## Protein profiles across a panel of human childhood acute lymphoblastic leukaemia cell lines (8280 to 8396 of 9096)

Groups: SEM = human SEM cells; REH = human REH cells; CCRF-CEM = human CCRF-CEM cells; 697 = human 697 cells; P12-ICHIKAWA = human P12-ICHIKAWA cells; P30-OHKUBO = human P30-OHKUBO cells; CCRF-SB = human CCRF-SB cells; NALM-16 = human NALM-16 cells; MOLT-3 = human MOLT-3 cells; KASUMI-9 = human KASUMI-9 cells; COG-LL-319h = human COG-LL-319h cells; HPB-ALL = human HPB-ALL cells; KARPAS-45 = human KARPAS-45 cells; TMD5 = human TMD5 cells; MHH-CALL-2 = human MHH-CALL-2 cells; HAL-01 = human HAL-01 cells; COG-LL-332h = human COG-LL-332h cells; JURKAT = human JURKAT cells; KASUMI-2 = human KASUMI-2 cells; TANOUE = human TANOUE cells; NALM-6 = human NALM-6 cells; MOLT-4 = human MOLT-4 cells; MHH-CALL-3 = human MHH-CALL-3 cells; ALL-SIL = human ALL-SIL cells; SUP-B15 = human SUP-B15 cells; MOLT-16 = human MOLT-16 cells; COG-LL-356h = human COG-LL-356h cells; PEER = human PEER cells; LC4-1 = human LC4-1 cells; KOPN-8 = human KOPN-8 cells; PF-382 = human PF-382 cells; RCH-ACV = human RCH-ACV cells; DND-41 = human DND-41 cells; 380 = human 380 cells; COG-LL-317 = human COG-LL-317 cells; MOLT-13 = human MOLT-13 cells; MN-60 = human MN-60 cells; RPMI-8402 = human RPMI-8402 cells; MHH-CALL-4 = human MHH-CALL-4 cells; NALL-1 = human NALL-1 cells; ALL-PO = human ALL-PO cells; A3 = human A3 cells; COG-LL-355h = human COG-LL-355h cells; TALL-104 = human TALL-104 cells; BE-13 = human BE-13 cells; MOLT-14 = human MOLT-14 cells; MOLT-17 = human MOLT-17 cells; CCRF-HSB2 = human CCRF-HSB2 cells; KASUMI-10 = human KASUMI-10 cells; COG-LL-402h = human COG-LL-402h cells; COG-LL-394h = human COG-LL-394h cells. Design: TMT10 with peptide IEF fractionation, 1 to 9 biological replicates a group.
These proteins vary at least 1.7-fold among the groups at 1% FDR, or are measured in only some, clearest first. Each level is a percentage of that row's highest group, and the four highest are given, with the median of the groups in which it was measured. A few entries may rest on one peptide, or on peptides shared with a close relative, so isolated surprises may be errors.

RNF139 (E3 ubiquitin-protein ligase RNF139): 697 (100), KASUMI-10 (83), RPMI-8402 (82), A3 (82), median of 51 (66); SLMAP (sarcolemma associated protein): HAL-01 (100), KASUMI-2 (79), JURKAT (72), KASUMI-9 (65), median of 51 (48); PCBD2 (pterin-4 alpha-carbinolamine dehydratase 2): TALL-104 (100), COG-LL-402h (88), CCRF-CEM (87), DND-41 (87), median of 51 (66); RETREG2 (Reticulophagy regulator 2): NALM-16 (100), COG-LL-394h (98), PEER (86), BE-13 (84), median of 51 (60); TAF8 (Transcription initiation factor TFIID subunit 8): HPB-ALL (100), RPMI-8402 (98), P12-ICHIKAWA (95), DND-41 (91), median of 51 (77); CKS1B (CDC28 protein kinase regulatory subunit 1B): HPB-ALL (100), CCRF-CEM (100), RPMI-8402 (99), TANOUE (94), median of 51 (72); NUBP2 (Cytosolic Fe-S cluster assembly factor NUBP2): KASUMI-10 (100), TALL-104 (99), BE-13 (97), A3 (95), median of 51 (78); GEMIN2 (Gem-associated protein 2): NALL-1 (100), NALM-16 (93), PEER (87), LC4-1 (85), median of 51 (67); TBCCD1 (TBCC domain-containing protein 1): NALM-16 (100), MOLT-3 (98), DND-41 (83), MOLT-14 (82), median of 51 (58); DCTN3 (Dynactin subunit 3): BE-13 (100), TALL-104 (99), CCRF-HSB2 (98), PF-382 (92), median of 51 (75); SAMTOR (S-adenosylmethionine sensor upstream of mTORC1): BE-13 (100), PEER (77), MOLT-14 (71), P12-ICHIKAWA (61), median of 51 (46); ANKRD39 (Ankyrin repeat domain-containing protein 39): A3 (100), MOLT-17 (96), JURKAT (95), MOLT-3 (88), median of 51 (62); NLE1 (Notchless protein homolog 1): P12-ICHIKAWA (100), MOLT-4 (100), KARPAS-45 (94), ALL-PO (88), median of 51 (68); RNF5 (E3 ubiquitin-protein ligase RNF5): COG-LL-332h (100), TANOUE (94), HPB-ALL (91), CCRF-HSB2 (88), median of 51 (69).
ANKZF1 (tRNA endonuclease ANKZF1): COG-LL-356h (100), MOLT-17 (92), MN-60 (89), MOLT-16 (88), median of 51 (59); ALKBH4 (Alpha-ketoglutarate-dependent dioxygenase alkB homolog 4): PEER (100), MOLT-3 (93), MOLT-4 (84), MOLT-14 (83), median of 51 (66); PLAAT3 (phospholipase A and acyltransferase 3): COG-LL-356h (100), CCRF-SB (93), LC4-1 (34), P12-ICHIKAWA (31), median of 16 (26); LRRC14 (Leucine-rich repeat-containing protein 14): SUP-B15 (100), ALL-SIL (78), MOLT-4 (74), REH (73), median of 51 (57); RPS27 (Small ribosomal subunit protein eS27): TANOUE (100), MN-60 (98), JURKAT (95), MOLT-16 (91), median of 51 (74); ENTR1 (Endosome-associated-trafficking regulator 1): COG-LL-356h (100), TALL-104 (98), CCRF-SB (94), MHH-CALL-2 (87), median of 51 (51); CLUH (clustered mitochondria homolog): 697 (100), CCRF-SB (94), TANOUE (92), COG-LL-356h (92), median of 51 (65); NIP7 (60S ribosome subunit biogenesis protein NIP7 homolog): MN-60 (100), ALL-PO (93), TANOUE (89), A3 (86), median of 51 (72); RFXAP (Regulatory factor X-associated protein): COG-LL-355h (100), COG-LL-394h (89), TMD5 (88), TANOUE (83), median of 51 (61); PARD3 (par-3 family cell polarity regulator): MOLT-14 (100), BE-13 (83), SUP-B15 (83), COG-LL-355h (75), median of 37 (41); TMEM35B (Transmembrane protein 35B): COG-LL-355h (100), TALL-104 (88), COG-LL-394h (83), 697 (82), median of 51 (61); SEC24C (SEC24 homolog C, COPII coat complex component): PEER (100), CCRF-SB (94), KASUMI-10 (79), MOLT-13 (73), median of 51 (46); AP1B1 (adaptor related protein complex 1 subunit beta 1): BE-13 (100), MOLT-14 (81), TMD5 (63), KOPN-8 (63), median of 51 (32); DEGS1 (Sphingolipid delta(4)-desaturase DES1): MOLT-16 (100), 697 (100), TALL-104 (99), HAL-01 (95), median of 51 (76).
RFXANK (DNA-binding protein RFXANK): COG-LL-355h (100), TMD5 (86), MHH-CALL-4 (84), COG-LL-394h (77), median of 51 (63); F8A1 (40-kDa huntingtin-associated protein): CCRF-SB (100), COG-LL-356h (100), KASUMI-10 (76), TALL-104 (69), median of 51 (53); ZNF451 (E3 SUMO-protein ligase ZNF451): RPMI-8402 (100), ALL-PO (95), ALL-SIL (95), SUP-B15 (93), median of 51 (73); ZNF580 (Zinc finger protein 580): CCRF-CEM (100), MOLT-3 (91), NALM-16 (86), SEM (85), median of 51 (66); NDUFA8 (NADH dehydrogenase [ubiquinone] 1 alpha subcomplex subunit 8): COG-LL-402h (100), COG-LL-355h (94), MN-60 (92), MHH-CALL-4 (89), median of 51 (67); HSD17B10 (3-hydroxyacyl-CoA dehydrogenase type-2): TANOUE (100), KASUMI-10 (99), MN-60 (97), NALM-16 (88), median of 51 (57); SULT1E1 (Sulfotransferase 1E1): COG-LL-355h (100), MOLT-13 (98), CCRF-SB (98), COG-LL-317 (95), median of 39 (52); AURKA (Aurora kinase A): CCRF-CEM (100), MOLT-17 (100), RPMI-8402 (99), MOLT-16 (96), median of 51 (65); ENY2 (Transcription and mRNA export factor ENY2): RPMI-8402 (100), MOLT-14 (96), HPB-ALL (94), ALL-SIL (93), median of 51 (75); BTBD8 (BTB/POZ domain-containing protein 8): DND-41 (100), P12-ICHIKAWA (69), A3 (64), KARPAS-45 (63), median of 43 (48); AP1B1 (AP-1 complex subunit beta-1): COG-LL-394h (100), CCRF-SB (89), BE-13 (87), MHH-CALL-4 (85), median of 51 (54); RAPGEF2 (Rap guanine nucleotide exchange factor 2): MOLT-13 (100), KASUMI-9 (93), SUP-B15 (77), MOLT-14 (74), median of 51 (52); ZNF664 (Zinc finger protein 664): P12-ICHIKAWA (100), ALL-PO (97), 697 (97), RPMI-8402 (93), median of 51 (72); ERGIC2 (Endoplasmic reticulum-Golgi intermediate compartment protein 2): HPB-ALL (100), CCRF-CEM (99), BE-13 (98), MOLT-16 (96), median of 51 (77).
SCAP (Sterol regulatory element-binding protein cleavage-activating protein): 697 (100), ALL-SIL (88), SEM (87), COG-LL-332h (87), median of 51 (72); SPECC1L (Cytospin-A): HAL-01 (100), MN-60 (99), 380 (89), KASUMI-2 (86), median of 51 (66); ZBTB26 (Zinc finger and BTB domain-containing protein 26): ALL-SIL (100), RPMI-8402 (97), MOLT-3 (96), P12-ICHIKAWA (94), median of 51 (72); UBE2E1 (Ubiquitin-conjugating enzyme E2 E1): COG-LL-394h (100), RCH-ACV (95), KASUMI-2 (94), 380 (92), median of 51 (71); RPS6KA1 (ribosomal protein S6 kinase A1): MOLT-16 (100), SEM (99), CCRF-SB (98), REH (89), median of 42 (51); PSMB9 (proteasome 20S subunit beta 9): COG-LL-356h (100), TALL-104 (91), RPMI-8402 (73), SUP-B15 (71), median of 45 (50); AEBP2 (Zinc finger protein AEBP2): 697 (100), MOLT-3 (99), MOLT-16 (96), MOLT-4 (95), median of 51 (73); UQCRC2 (Cytochrome b-c1 complex subunit 2, mitochondrial): KASUMI-10 (100), MN-60 (94), 697 (93), CCRF-SB (89), median of 51 (70); KDM2B (Lysine-specific demethylase 2B): CCRF-HSB2 (100), RPMI-8402 (90), COG-LL-394h (83), P12-ICHIKAWA (83), median of 51 (65); PEX14 (Peroxisomal membrane protein PEX14): BE-13 (100), TANOUE (97), MN-60 (94), CCRF-SB (94), median of 51 (78); NDUFS2 (NADH dehydrogenase [ubiquinone] iron-sulfur protein 2, mitochondrial): MN-60 (100), COG-LL-355h (91), CCRF-SB (90), MOLT-14 (89), median of 51 (74); EMC2 (ER membrane protein complex subunit 2): KASUMI-10 (100), A3 (99), JURKAT (94), RPMI-8402 (87), median of 51 (77); ZNF710 (Zinc finger protein 710): COG-LL-394h (100), COG-LL-317 (80), MOLT-14 (75), RCH-ACV (75), median of 51 (54); TMOD3 (Tropomodulin-3): TALL-104 (100), CCRF-HSB2 (99), COG-LL-394h (91), MHH-CALL-2 (89), median of 51 (75).
TXLNA (Alpha-taxilin): JURKAT (100), CCRF-SB (97), COG-LL-356h (92), BE-13 (92), median of 51 (72); MRPS34 (Small ribosomal subunit protein mS34): 697 (100), TANOUE (93), CCRF-SB (91), COG-LL-356h (85), median of 51 (74); UBL4A (Ubiquitin-like protein 4A): PEER (100), TANOUE (100), ALL-PO (91), COG-LL-394h (90), median of 51 (75); ING5 (inhibitor of growth family member 5): KARPAS-45 (100), HPB-ALL (97), MOLT-4 (93), REH (92), median of 51 (77); RPL29 (Large ribosomal subunit protein eL29): MN-60 (100), COG-LL-356h (90), 697 (86), CCRF-SB (84), median of 51 (64); RPS5 (ribosomal protein S5): MN-60 (100), 697 (90), CCRF-SB (89), TANOUE (88), median of 51 (68); MYL12A (Myosin regulatory light chain 12A): TALL-104 (100), CCRF-HSB2 (65), SUP-B15 (60), MHH-CALL-4 (57), median of 51 (40); CNMD (Leukocyte cell-derived chemotaxin 1): CCRF-SB (100), TALL-104 (73), KASUMI-10 (68), MHH-CALL-4 (53), median of 49 (32); AC073111.4 (novel zinc finger protein): MHH-CALL-4 (100), COG-LL-355h (69), HPB-ALL (58), COG-LL-394h (58), median of 47 (42); FIZ1 (Flt3-interacting zinc finger protein 1): TMD5 (100), HPB-ALL (91), MHH-CALL-4 (89), KASUMI-9 (87), median of 51 (71); PEX26 (Peroxisome assembly protein 26): CCRF-SB (100), MOLT-16 (96), COG-LL-356h (93), P30-OHKUBO (89), median of 51 (69); NAA30 (N-alpha-acetyltransferase 30): JURKAT (100), NALM-16 (98), BE-13 (92), A3 (91), median of 51 (76); ZBTB17 (Zinc finger and BTB domain-containing protein 17): COG-LL-355h (100), NALL-1 (97), RPMI-8402 (95), TMD5 (88), median of 51 (76); DTWD1 (tRNA-uridine aminocarboxypropyltransferase 1): MHH-CALL-2 (100), ALL-PO (92), TANOUE (82), KASUMI-9 (81), median of 51 (65).
CCNQ (Cyclin-Q): COG-LL-332h (100), TANOUE (90), JURKAT (87), 380 (81), median of 51 (64); DARS1 (Aspartate--tRNA ligase, cytoplasmic): BE-13 (100), MN-60 (99), PEER (96), TANOUE (92), median of 51 (75); KCTD13 (BTB/POZ domain-containing adapter for CUL3-mediated RhoA degradation protein 1): A3 (100), JURKAT (86), PF-382 (75), MOLT-3 (72), median of 51 (54); SIAH1 (E3 ubiquitin-protein ligase SIAH1): 380 (100), SUP-B15 (88), COG-LL-317 (86), MOLT-13 (85), median of 51 (67); FAM124A (Protein FAM124A): KASUMI-2 (100), A3 (95), REH (79), JURKAT (73), median of 21 (41); RARG (Retinoic acid receptor gamma): SEM (100), CCRF-HSB2 (87), ALL-SIL (60), TMD5 (56), median of 31 (36); EIF3G (Eukaryotic translation initiation factor 3 subunit G): TANOUE (100), MN-60 (93), PEER (89), HPB-ALL (87), median of 51 (70); HK2 (Hexokinase-2): TANOUE (100), NALM-6 (91), MOLT-3 (79), MOLT-16 (73), median of 51 (48); ERI1 (3'-5' exoribonuclease 1): ALL-SIL (100), MOLT-3 (99), MOLT-4 (94), MOLT-17 (88), median of 51 (72); MMGT1 (ER membrane protein complex subunit 5): KASUMI-10 (100), JURKAT (79), A3 (76), CCRF-CEM (69), median of 51 (59); ZSWIM6 (Zinc finger SWIM domain-containing protein 6): NALM-16 (100), KASUMI-2 (86), KOPN-8 (84), COG-LL-355h (80), median of 45 (52); ULK4 (Serine/threonine-protein kinase ULK4): MOLT-3 (100), P30-OHKUBO (92), BE-13 (82), TMD5 (78), median of 51 (49); SPSB2 (splA/ryanodine receptor domain and SOCS box containing 2): REH (100), KASUMI-2 (98), COG-LL-402h (95), PF-382 (94), median of 29 (56); RPL34 (Large ribosomal subunit protein eL34): MN-60 (100), COG-LL-356h (97), CCRF-SB (95), 697 (94), median of 51 (68).
GPBP1L1 (Vasculin-like protein 1): ALL-PO (100), MOLT-3 (99), KARPAS-45 (95), PEER (92), median of 51 (69); ANP32B (Acidic leucine-rich nuclear phosphoprotein 32 family member B): HPB-ALL (100), CCRF-HSB2 (95), ALL-SIL (91), MHH-CALL-3 (89), median of 51 (75); MED20 (Mediator of RNA polymerase II transcription subunit 20): KOPN-8 (100), 380 (98), P30-OHKUBO (93), MOLT-13 (93), median of 51 (78); RBM5 (RNA-binding protein 5): COG-LL-355h (100), MHH-CALL-4 (99), 380 (98), MHH-CALL-3 (97), median of 51 (80); TMEM67 (transmembrane protein 67): MOLT-14 (100), CCRF-HSB2 (87), A3 (84), BE-13 (80), median of 45 (53); CD320 (CD320 antigen): ALL-PO (100), A3 (80), KASUMI-10 (71), BE-13 (68), median of 51 (42); EXT2 (Exostosin-2): RPMI-8402 (100), MOLT-13 (98), TALL-104 (91), COG-LL-332h (83), median of 51 (64); EPS15L1 (Epidermal growth factor receptor substrate 15-like 1): COG-LL-355h (100), MN-60 (98), BE-13 (95), KARPAS-45 (94), median of 51 (70); LRFN1 (Leucine-rich repeat and fibronectin type III domain-containing protein 1): ALL-SIL (100), RPMI-8402 (75), TALL-104 (72), P12-ICHIKAWA (72), median of 48 (54); LINS1 (Protein Lines homolog 1): REH (100), ALL-SIL (96), PEER (94), BE-13 (93), median of 51 (65); Z84492.2 (novel protein): TALL-104 (100), COG-LL-355h (69), KARPAS-45 (67), PEER (66), median of 51 (50); C8orf76 (Uncharacterized protein C8orf76): NALM-16 (100), A3 (100), JURKAT (98), TANOUE (96), median of 51 (74); GTF2H3 (General transcription factor IIH subunit 3): COG-LL-355h (100), ALL-PO (99), COG-LL-394h (97), REH (97), median of 51 (75); BRCC3 (Lys-63-specific deubiquitinase BRCC36): TALL-104 (100), COG-LL-402h (77), COG-LL-355h (70), A3 (68), median of 51 (43).
TNPO1 (Transportin-1): TANOUE (100), MN-60 (97), BE-13 (85), HPB-ALL (84), median of 51 (74); NARF (Nuclear prelamin A recognition factor): MOLT-14 (100), CCRF-HSB2 (99), TANOUE (92), MOLT-4 (85), median of 51 (65); EIF1AD (Probable RNA-binding protein EIF1AD): MOLT-4 (100), JURKAT (97), P12-ICHIKAWA (94), RPMI-8402 (93), median of 51 (72); PIGU (GPI-anchor transamidase component PIGU): BE-13 (100), COG-LL-394h (99), RPMI-8402 (95), NALL-1 (92), median of 51 (68); ZC3H7B (Zinc finger CCCH domain-containing protein 7B): 697 (100), RCH-ACV (96), MOLT-16 (93), MOLT-4 (90), median of 51 (79); B3GNTL1 (Queuosine-tRNA galactosyltransferase): MOLT-3 (100), A3 (94), NALL-1 (87), CCRF-CEM (82), median of 51 (60); AP3S1 (AP-3 complex subunit sigma-1): COG-LL-356h (100), COG-LL-394h (90), TALL-104 (88), CCRF-HSB2 (87), median of 51 (70); MOGS (Mannosyl-oligosaccharide glucosidase): COG-LL-355h (100), RPMI-8402 (98), TALL-104 (96), PEER (94), median of 51 (72); IP6K2 (Inositol hexakisphosphate kinase 2): MOLT-16 (100), COG-LL-317 (97), COG-LL-332h (97), JURKAT (95), median of 51 (74); RMND5B (required for meiotic nuclear division 5 homolog B): CCRF-SB (100), REH (73), KARPAS-45 (73), HPB-ALL (57), median of 19 (44); PKMYT1 (Membrane-associated tyrosine- and threonine-specific cdc2-inhibitory kinase): KARPAS-45 (100), MHH-CALL-3 (92), NALM-6 (88), COG-LL-317 (87), median of 51 (74); TAF2 (TATA-box binding protein associated factor 2): HPB-ALL (100), NALL-1 (99), RCH-ACV (80), MOLT-3 (79), median of 51 (63); SLX4 (Structure-specific endonuclease subunit SLX4): KOPN-8 (100), MOLT-16 (99), KARPAS-45 (95), CCRF-CEM (91), median of 51 (77); NRAS (GTPase NRas): COG-LL-355h (100), MHH-CALL-4 (99), NALL-1 (97), 380 (96), median of 51 (79).
CYCS (cytochrome c, somatic): PEER (100), CCRF-SB (100), CCRF-HSB2 (97), MN-60 (96), median of 51 (71); MTPN (Myotrophin): MN-60 (100), KOPN-8 (98), TALL-104 (94), SEM (94), median of 51 (76); DNAJC4 (DnaJ homolog subfamily C member 4): NALM-16 (100), MOLT-16 (87), KOPN-8 (85), KASUMI-9 (77), median of 48 (49); CCDC97 (coiled-coil domain containing 97): P30-OHKUBO (100), KASUMI-2 (87), 380 (84), MOLT-13 (79), median of 31 (49); STX10 (syntaxin 10): PEER (100), BE-13 (75), JURKAT (74), REH (74), median of 51 (63).